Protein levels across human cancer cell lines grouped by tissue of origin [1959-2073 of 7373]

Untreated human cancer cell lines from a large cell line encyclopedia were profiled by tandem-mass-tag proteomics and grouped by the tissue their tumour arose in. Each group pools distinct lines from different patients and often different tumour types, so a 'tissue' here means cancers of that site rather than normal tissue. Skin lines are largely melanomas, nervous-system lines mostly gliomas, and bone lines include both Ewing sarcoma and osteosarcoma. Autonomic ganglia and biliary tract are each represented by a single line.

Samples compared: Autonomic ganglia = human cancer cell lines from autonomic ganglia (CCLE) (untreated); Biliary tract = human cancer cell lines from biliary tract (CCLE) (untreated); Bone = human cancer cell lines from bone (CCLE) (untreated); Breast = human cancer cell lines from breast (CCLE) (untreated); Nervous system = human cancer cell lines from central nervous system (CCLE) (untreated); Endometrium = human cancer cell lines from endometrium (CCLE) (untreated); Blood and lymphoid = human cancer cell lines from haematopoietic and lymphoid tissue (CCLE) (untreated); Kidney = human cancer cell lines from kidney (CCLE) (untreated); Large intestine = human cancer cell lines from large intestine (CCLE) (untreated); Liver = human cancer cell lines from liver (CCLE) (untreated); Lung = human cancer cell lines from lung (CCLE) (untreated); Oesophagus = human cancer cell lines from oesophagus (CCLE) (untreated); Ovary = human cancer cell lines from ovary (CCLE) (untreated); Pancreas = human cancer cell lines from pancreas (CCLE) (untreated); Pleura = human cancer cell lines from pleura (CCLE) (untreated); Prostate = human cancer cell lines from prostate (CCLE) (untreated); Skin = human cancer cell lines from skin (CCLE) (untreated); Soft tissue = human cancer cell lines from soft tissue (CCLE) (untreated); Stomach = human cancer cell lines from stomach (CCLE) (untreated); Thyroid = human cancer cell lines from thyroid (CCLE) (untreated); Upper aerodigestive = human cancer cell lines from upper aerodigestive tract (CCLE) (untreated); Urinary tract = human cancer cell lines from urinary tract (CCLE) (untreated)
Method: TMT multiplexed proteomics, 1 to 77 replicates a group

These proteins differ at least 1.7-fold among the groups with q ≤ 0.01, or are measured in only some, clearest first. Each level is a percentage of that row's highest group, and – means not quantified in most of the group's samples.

gene,protein_id,protein_name,Autonomic ganglia,Biliary tract,Bone,Breast,Nervous system,Endometrium,Blood and lymphoid,Kidney,Large intestine,Liver,Lung,Oesophagus,Ovary,Pancreas,Pleura,Prostate,Skin,Soft tissue,Stomach,Thyroid,Upper aerodigestive,Urinary tract
CLCN3,P51790,H(+)/Cl(-) exchange transporter 3,100,58,49,50,54,44,28,55,50,41,46,39,51,53,40,40,64,36,61,45,38,42
RAB1A,P62820,Ras-related protein Rab-1A,35,100,43,53,69,51,31,71,51,62,53,49,53,57,85,47,50,63,57,59,58,52
REEP5,Q00765,Receptor expression-enhancing protein 5,77,50,37,100,91,70,34,83,52,55,62,68,72,77,79,44,55,56,58,82,100,70
PCBP3,P57721,Poly(rC)-binding protein 3,72,49,91,65,53,60,100,61,63,59,65,55,56,58,67,74,64,69,60,41,52,56
SLC29A2,Q14542,Equilibrative nucleoside transporter 2,16,–,58,65,20,–,37,12,51,52,61,78,–,55,–,100,25,29,–,12,–,–
SNW1,Q13573,SNW domain-containing protein 1,88,45,95,64,44,66,100,48,65,61,69,74,64,65,39,67,57,60,68,37,78,80
CCDC88A,Q3V6T2,Girdin,99,43,73,36,78,31,84,64,28,65,72,45,60,54,86,43,78,100,32,86,41,50
CLDN6,P56747,Claudin-6,15,47,23,–,9,55,13,18,33,38,23,100,63,67,9,48,7,29,63,11,–,52
ELOVL5,Q9NYP7,Very long chain fatty acid elongase 5,44,80,57,59,62,54,34,65,34,48,61,53,45,42,100,72,46,56,17,87,74,61
HVCN1,Q96D96,Voltage-gated hydrogen channel 1,11,–,–,–,–,–,100,–,–,–,–,–,–,–,–,–,–,5,–,30,–,–
NGLY1,Q96IV0,Peptide-N(4)-(N-acetyl-beta-glucosaminyl)asparagine amidase,28,46,39,65,51,52,100,50,51,58,56,53,46,42,90,63,60,52,70,84,45,54
IKZF2,Q9UKS7,Zinc finger protein Helios,8,14,75,–,14,9,100,–,–,–,–,29,12,18,8,16,–,11,19,9,–,13
CTSA,P10619,Lysosomal protective protein,55,74,41,46,100,52,27,55,39,68,48,48,42,60,43,43,68,53,40,65,45,56
SYNRG,Q9UMZ2,Synergin gamma,46,55,49,59,50,57,100,60,73,56,55,56,45,54,52,64,52,48,61,31,43,47
PLXNC1,O60486,Plexin-C1,–,–,16,–,–,15,–,19,–,–,–,21,–,–,–,–,100,42,–,–,22,–
BPGM,P07738,Bisphosphoglycerate mutase,45,37,60,76,94,56,100,74,48,52,73,44,71,50,18,65,80,49,41,52,52,82
PI4K2A,Q9BTU6,Phosphatidylinositol 4-kinase type 2-alpha,57,58,34,39,85,37,30,54,41,46,51,43,50,59,100,45,69,44,45,59,98,60
HGH1,Q9BTY7,Protein HGH1 homolog,55,35,46,57,38,58,100,54,47,46,49,56,48,42,64,77,49,35,50,40,35,40
TM9SF1,E9PSI1,,44,85,40,72,66,56,30,50,51,70,59,58,61,69,49,76,53,59,65,100,97,49
SPC24,K7EMX1,Kinetochore protein Spc24,41,35,55,49,44,43,100,54,38,43,44,53,44,47,24,42,52,49,38,63,33,64
ST13,P50502,Hsc70-interacting protein,31,27,50,47,38,55,100,58,43,44,40,46,41,38,36,34,53,53,48,31,41,42
SGPL1,O95470,Sphingosine-1-phosphate lyase 1,41,91,64,90,67,81,38,84,94,77,71,72,85,90,73,59,47,68,99,72,100,96
SURF4,O15260,Surfeit locus protein 4,29,44,31,41,74,37,25,54,42,54,41,36,43,44,59,32,43,47,44,100,47,43
HACD2,Q6Y1H2,Very-long-chain (3R)-3-hydroxyacyl-CoA dehydratase 2,–,–,40,62,64,53,23,37,48,51,41,53,59,51,33,46,29,44,58,70,100,59
NOS1AP,O75052,Carboxyl-terminal PDZ ligand of neuronal nitric oxide synthase protein,–,100,28,49,28,86,19,29,60,35,25,40,37,37,26,23,26,24,51,31,36,44
USP16,Q9Y5T5,Ubiquitin carboxyl-terminal hydrolase 16,71,39,53,66,73,50,100,59,65,50,56,56,49,52,44,73,66,51,62,81,49,63
CYRIB,Q9NUQ9,CYFIP-related Rac1 interactor B,50,56,52,61,34,38,100,70,48,45,53,51,56,54,64,46,64,43,53,59,57,46
MYH9,P35579,Myosin-9,15,46,16,39,50,24,40,100,33,47,29,30,33,31,57,27,37,29,36,91,35,48
DNASE1L1,P49184,Deoxyribonuclease-1-like 1,–,46,11,37,67,37,13,49,30,39,36,19,42,40,59,31,31,40,38,100,42,41
SPANXB1,Q9NS25,Sperm protein associated with the nucleus on the X chromosome B1,3,2,–,–,62,3,3,–,3,5,3,3,–,4,–,–,4,2,6,4,–,100
RPRD1A,Q96P16,Regulation of nuclear pre-mRNA domain-containing protein 1A,100,27,62,37,29,60,52,27,39,40,45,38,38,35,50,91,32,48,34,25,30,38
MME,P08473,Neprilysin,5,5,4,6,16,4,5,7,5,5,6,5,5,5,100,9,9,26,4,24,6,10
MPI,P34949,Mannose-6-phosphate isomerase,55,53,34,47,37,37,100,38,64,44,42,30,48,37,40,79,52,45,50,54,35,27
NUBPL,Q8TB37,Iron-sulfur cluster transfer protein NUBPL,90,19,60,61,50,37,30,37,58,61,60,68,56,69,68,100,52,48,44,77,81,57
UAP1L1,Q3KQV9,UDP-N-acetylhexosamine pyrophosphorylase-like protein 1,82,31,42,53,72,45,80,56,42,53,31,26,24,30,100,75,90,43,45,34,25,28
ESD,P10768,S-formylglutathione hydrolase,49,28,46,39,33,37,100,62,46,42,40,32,35,39,42,52,53,59,39,44,34,31
BCHE,P06276,Cholinesterase,57,74,44,17,51,19,14,27,14,30,21,23,15,21,56,25,100,31,21,34,20,19
ZFYVE27,Q5T4F4,Protrudin,–,100,27,21,34,36,19,40,34,30,28,28,28,32,17,31,26,26,33,21,31,24
TWF2,Q6IBS0,Twinfilin-2,47,53,25,39,57,39,63,60,35,34,37,27,43,35,57,37,58,55,31,100,29,32
FAS,P25445,Tumor necrosis factor receptor superfamily member 6,12,54,39,16,35,57,15,100,39,13,28,32,40,33,34,41,24,39,39,36,46,17
VRK2,Q86Y07,Serine/threonine-protein kinase VRK2,14,100,26,32,24,29,25,35,35,35,37,36,37,43,62,36,32,29,35,39,49,31
WNT5A,P41221,Protein Wnt-5a,23,17,100,27,87,8,12,17,11,22,18,20,30,14,42,18,16,40,9,42,11,20
ASMTL,O95671,Probable bifunctional dTTP/UTP pyrophosphatase/methyltransferase protein,32,63,43,52,25,32,78,42,40,39,39,28,42,37,100,37,33,84,51,68,32,33
TMEM184B,Q9Y519,Transmembrane protein 184B,–,29,45,31,61,29,18,44,26,36,30,38,36,–,66,45,45,42,28,100,42,–
PTX3,P26022,Pentraxin-related protein PTX3,–,–,5,9,27,6,6,–,4,7,–,–,10,8,100,6,–,6,5,65,8,–
PLEKHA4,Q9H4M7,Pleckstrin homology domain-containing family A member 4,–,–,54,35,83,39,26,40,42,40,26,36,99,–,14,–,66,100,81,–,90,37
ATAD2,Q6PL18,ATPase family AAA domain-containing protein 2,38,31,100,45,29,35,45,19,37,56,35,56,37,33,17,44,28,31,35,19,36,40
DLG3,Q92796,Disks large homolog 3,32,69,51,76,32,100,29,44,76,36,55,50,89,72,16,94,24,46,69,33,34,68
MCU,Q8NE86,"Calcium uniporter protein, mitochondrial",52,99,44,58,57,75,35,97,69,69,59,80,88,70,95,48,35,59,68,100,79,57
CKS1B,P61024,Cyclin-dependent kinases regulatory subunit 1,53,20,37,72,31,32,100,48,41,45,41,46,41,46,21,48,41,36,44,23,27,37
GOLT1B,Q9Y3E0,Vesicle transport protein GOT1B,26,36,41,38,65,37,28,60,32,47,50,38,44,47,47,33,43,50,37,100,50,47
FHL1,Q13642,Four and a half LIM domains protein 1,37,5,21,6,18,5,11,39,5,6,12,4,26,11,6,8,11,16,5,100,8,21
HTRA1,Q92743,Serine protease HTRA1,22,38,–,18,100,25,12,35,16,10,17,18,16,16,9,18,52,14,20,36,18,15
MEIS1,O00470,Homeobox protein Meis1,100,24,59,27,30,30,28,18,10,28,25,38,43,28,22,15,19,41,18,15,24,23
LZTS2,Q9BRK4,Leucine zipper putative tumor suppressor 2,72,100,71,54,74,91,35,65,55,64,53,74,76,62,45,61,61,74,45,48,63,52
EIF1,P41567,Eukaryotic translation initiation factor 1,49,30,46,51,46,48,100,50,62,49,55,65,56,51,44,53,66,48,64,35,36,43
TTYH3,Q9C0H2,Protein tweety homolog 3,66,87,72,46,100,41,26,76,37,41,35,32,37,59,55,33,70,52,51,47,81,45
GSTA5,Q7RTV2,Glutathione S-transferase A5,5,–,7,–,–,–,13,3,4,100,–,4,–,–,4,–,5,6,–,3,–,–
ATL3,Q6DD88,Atlastin-3,23,48,40,37,58,32,23,63,30,34,40,28,44,42,62,56,30,26,37,100,49,34
ZFAND1,Q8TCF1,AN1-type zinc finger protein 1,52,28,32,44,27,43,100,56,47,32,47,45,37,36,53,47,48,47,48,43,40,37
TYSND1,Q2T9J0,Peroxisomal leader peptide-processing protease,24,100,20,19,17,23,15,17,18,16,20,24,16,19,16,26,17,19,19,7,26,20
RILPL2,Q969X0,RILP-like protein 2,–,40,32,–,36,38,100,–,–,34,–,–,21,35,28,21,–,42,19,16,–,–
HLA-DMB,P28068,"HLA class II histocompatibility antigen, DM beta chain",12,62,18,31,32,22,100,20,25,29,24,23,34,33,8,43,70,20,38,14,27,21
PAX9,P55771,Paired box protein Pax-9,7,–,47,–,23,16,14,–,–,–,–,100,–,22,10,–,–,–,8,21,69,15
EHD1,Q9H4M9,EH domain-containing protein 1,35,21,18,53,41,23,41,69,31,31,32,29,50,45,100,34,32,27,33,70,38,41
FGFR1OP2,Q9NVK5,FGFR1 oncogene partner 2,39,45,46,56,46,67,100,44,66,49,55,74,54,78,38,64,49,38,72,35,72,49
FBXO5,Q9UKT4,F-box only protein 5,44,38,57,–,40,37,100,35,54,45,45,–,33,33,37,–,–,24,44,36,–,51
GRAP,Q13588,GRB2-related adapter protein,23,25,18,–,22,18,100,–,–,–,–,–,–,21,19,–,–,28,–,22,–,–
GAB2,Q9UQC2,GRB2-associated-binding protein 2,62,43,23,34,29,54,100,37,41,28,37,27,71,26,42,19,66,30,30,27,19,40
GLIPR1,P48060,Glioma pathogenesis-related protein 1,10,10,30,15,61,9,20,74,7,40,22,26,20,28,32,9,10,38,12,100,41,43
MAT2B,Q9NZL9,Methionine adenosyltransferase 2 subunit beta,37,31,48,44,35,42,100,51,53,39,46,59,50,44,45,38,46,36,49,51,40,56
RASSF7,Q02833,Ras association domain-containing protein 7,32,72,45,50,44,90,33,100,64,74,51,68,59,77,42,74,39,41,53,35,53,85
TTC9,Q92623,Tetratricopeptide repeat protein 9A,76,–,100,90,–,–,43,19,39,33,42,50,25,65,6,–,–,34,28,13,57,29
SGTA,O43765,Small glutamine-rich tetratricopeptide repeat-containing protein alpha,58,40,44,47,40,50,100,46,47,38,46,43,32,38,40,53,64,56,56,33,30,48
SH2D3A,Q9BRG2,SH2 domain-containing protein 3A,–,–,–,–,32,72,33,–,92,–,–,–,–,100,41,67,–,31,–,9,75,64
ALKBH3,Q96Q83,Alpha-ketoglutarate-dependent dioxygenase alkB homolog 3,21,35,46,41,27,32,100,37,57,29,41,40,29,36,33,51,48,38,53,51,43,38
VCL,P18206,Vinculin,29,46,34,42,57,52,24,100,42,43,40,34,55,48,68,30,34,69,46,53,39,45
RAB1B,Q9H0U4,Ras-related protein Rab-1B,19,25,37,48,49,33,27,37,37,34,34,44,41,44,100,47,29,29,39,41,59,38
ALDOA,P04075,Fructose-bisphosphate aldolase A,53,30,34,60,60,35,85,100,40,40,50,49,51,41,46,50,61,40,55,46,45,49
PECR,Q9BY49,Peroxisomal trans-2-enoyl-CoA reductase,58,100,42,37,43,60,24,52,57,78,48,36,44,77,45,93,50,45,30,21,40,27
RCE1,Q9Y256,CAAX prenyl protease 2,70,50,38,52,45,48,28,47,46,50,42,84,52,59,54,38,38,35,38,55,100,49
MDP1,Q86V88,Magnesium-dependent phosphatase 1,41,33,36,45,32,32,100,35,49,44,50,35,44,39,35,50,45,41,50,43,39,37
LPGAT1,Q92604,Acyl-CoA:lysophosphatidylglycerol acyltransferase 1,19,100,18,27,35,25,16,34,21,35,25,21,25,26,21,21,26,28,23,23,36,26
SELENOH,Q8IZQ5,Selenoprotein H,83,25,48,60,39,64,90,43,59,39,49,48,49,52,19,100,65,39,67,82,26,51
TNS4,Q8IZW8,Tensin-4,27,–,14,27,18,18,17,–,58,24,25,50,29,54,14,70,18,14,53,21,100,47
RAPH1,Q70E73,Ras-associated and pleckstrin homology domains-containing protein 1,50,24,36,52,73,39,19,45,43,43,42,33,36,45,100,31,45,52,40,74,31,45
GPX4,P36969,Phospholipid hydroperoxide glutathione peroxidase GPX4,57,43,82,67,50,75,100,61,56,41,58,42,56,55,16,77,62,44,73,95,32,71
ANTXR2,P58335,Anthrax toxin receptor 2,100,14,13,8,21,9,11,11,14,16,16,6,7,36,66,15,14,28,16,57,12,17
SLC16A2,P36021,Monocarboxylate transporter 8,13,–,26,41,100,7,8,–,–,14,–,8,12,15,55,18,–,39,7,28,51,20
TMC4,Q7Z404,Voltage-gated chloride channel TMC4,–,64,–,66,21,31,21,–,81,19,35,45,40,64,7,72,22,–,100,21,67,25
SYTL4,Q96C24,Synaptotagmin-like protein 4,100,59,31,52,55,29,16,28,33,30,35,34,38,30,70,41,42,16,38,33,28,87
AIMP1,Q12904,Aminoacyl tRNA synthase complex-interacting multifunctional protein 1,91,40,53,56,46,45,100,59,58,52,54,65,54,57,43,57,53,42,60,41,52,47
NHP2,Q9NX24,H/ACA ribonucleoprotein complex subunit 2,57,50,75,56,31,55,100,38,63,57,60,65,61,54,42,73,49,43,58,31,62,57
ARHGDIA,P52565,Rho GDP-dissociation inhibitor 1,100,24,62,49,55,37,82,42,54,40,45,31,41,43,95,50,75,40,52,63,43,48
GLOD4,Q9HC38,Glyoxalase domain-containing protein 4,29,46,30,51,29,40,100,43,65,42,45,36,27,33,39,45,42,41,58,34,28,36
SRP19,P09132,Signal recognition particle 19 kDa protein,70,31,46,63,46,48,100,51,53,57,61,49,49,54,48,64,56,44,63,54,49,47
CMIP,Q8IY22,C-Maf-inducing protein,100,48,26,39,34,24,44,94,49,52,42,47,28,64,63,39,27,33,39,46,45,40
DENND2B,P78524,DENN domain-containing protein 2B,82,57,68,43,60,38,16,32,29,42,35,26,42,49,–,27,47,100,31,50,39,44
RAB18,Q9NP72,Ras-related protein Rab-18,66,82,88,71,57,74,37,100,48,55,56,66,70,54,43,56,40,78,54,57,72,63
PNPLA4,P41247,Patatin-like phospholipase domain-containing protein 4,9,57,25,34,9,34,16,28,36,41,31,42,46,29,100,43,39,35,38,25,36,29
ACAT2,Q9BWD1,"Acetyl-CoA acetyltransferase, cytosolic",40,26,56,42,34,39,100,36,43,55,39,39,38,32,28,56,41,61,39,32,22,50
EOGT,Q5NDL2,EGF domain-specific O-linked N-acetylglucosamine transferase,42,64,16,31,56,37,27,55,38,46,43,28,29,46,45,35,57,44,35,100,51,47
STEAP2,Q8NFT2,Metalloreductase STEAP2,–,–,53,15,22,–,9,–,24,17,19,14,16,31,14,100,–,17,13,15,15,7
HSPA2,P54652,Heat shock-related 70 kDa protein 2,100,12,10,12,5,11,7,8,8,12,10,13,20,8,5,18,16,5,4,6,12,4
KDELR3,O43731,ER lumen protein-retaining receptor 3,–,–,20,41,–,–,–,79,32,24,–,–,58,25,–,23,47,37,–,100,30,46
TLN2,Q9Y4G6,Talin-2,39,61,35,39,58,36,36,80,29,43,30,26,42,28,56,38,40,44,34,100,22,33
GGA3,Q9NZ52,ADP-ribosylation factor-binding protein GGA3,98,55,61,66,64,58,100,52,67,70,62,48,65,54,55,65,74,53,63,41,49,48
TYR,P14679,Tyrosinase,–,–,7,12,–,–,–,14,12,11,14,12,9,–,–,14,100,9,–,18,30,–
MSRB3,Q8IXL7,Methionine-R-sulfoxide reductase B3,43,10,–,17,33,23,8,32,9,32,22,16,25,15,65,18,30,100,12,51,18,24
ATAD2B,Q9ULI0,ATPase family AAA domain-containing protein 2B,56,53,96,76,47,60,87,40,59,85,63,100,63,47,24,52,45,68,54,27,59,55
FGFBP1,Q14512,Fibroblast growth factor-binding protein 1,–,–,–,–,–,–,–,–,–,–,7,31,9,20,–,–,–,–,9,8,100,12
DKK1,O94907,Dickkopf-related protein 1,59,36,8,–,37,8,6,8,12,23,15,32,25,48,100,80,–,8,10,20,26,25
CYSTM1,Q9H1C7,Cysteine-rich and transmembrane domain-containing protein 1,–,–,18,35,53,–,17,59,82,46,49,43,63,100,32,53,48,25,–,31,47,43
SNRPF,P62306,Small nuclear ribonucleoprotein F,64,63,100,45,41,73,34,37,42,52,55,68,55,53,47,51,42,47,39,31,54,51
PHC1,P78364,Polyhomeotic-like protein 1,66,24,100,27,20,42,27,18,19,26,24,32,28,19,15,28,25,43,24,13,20,31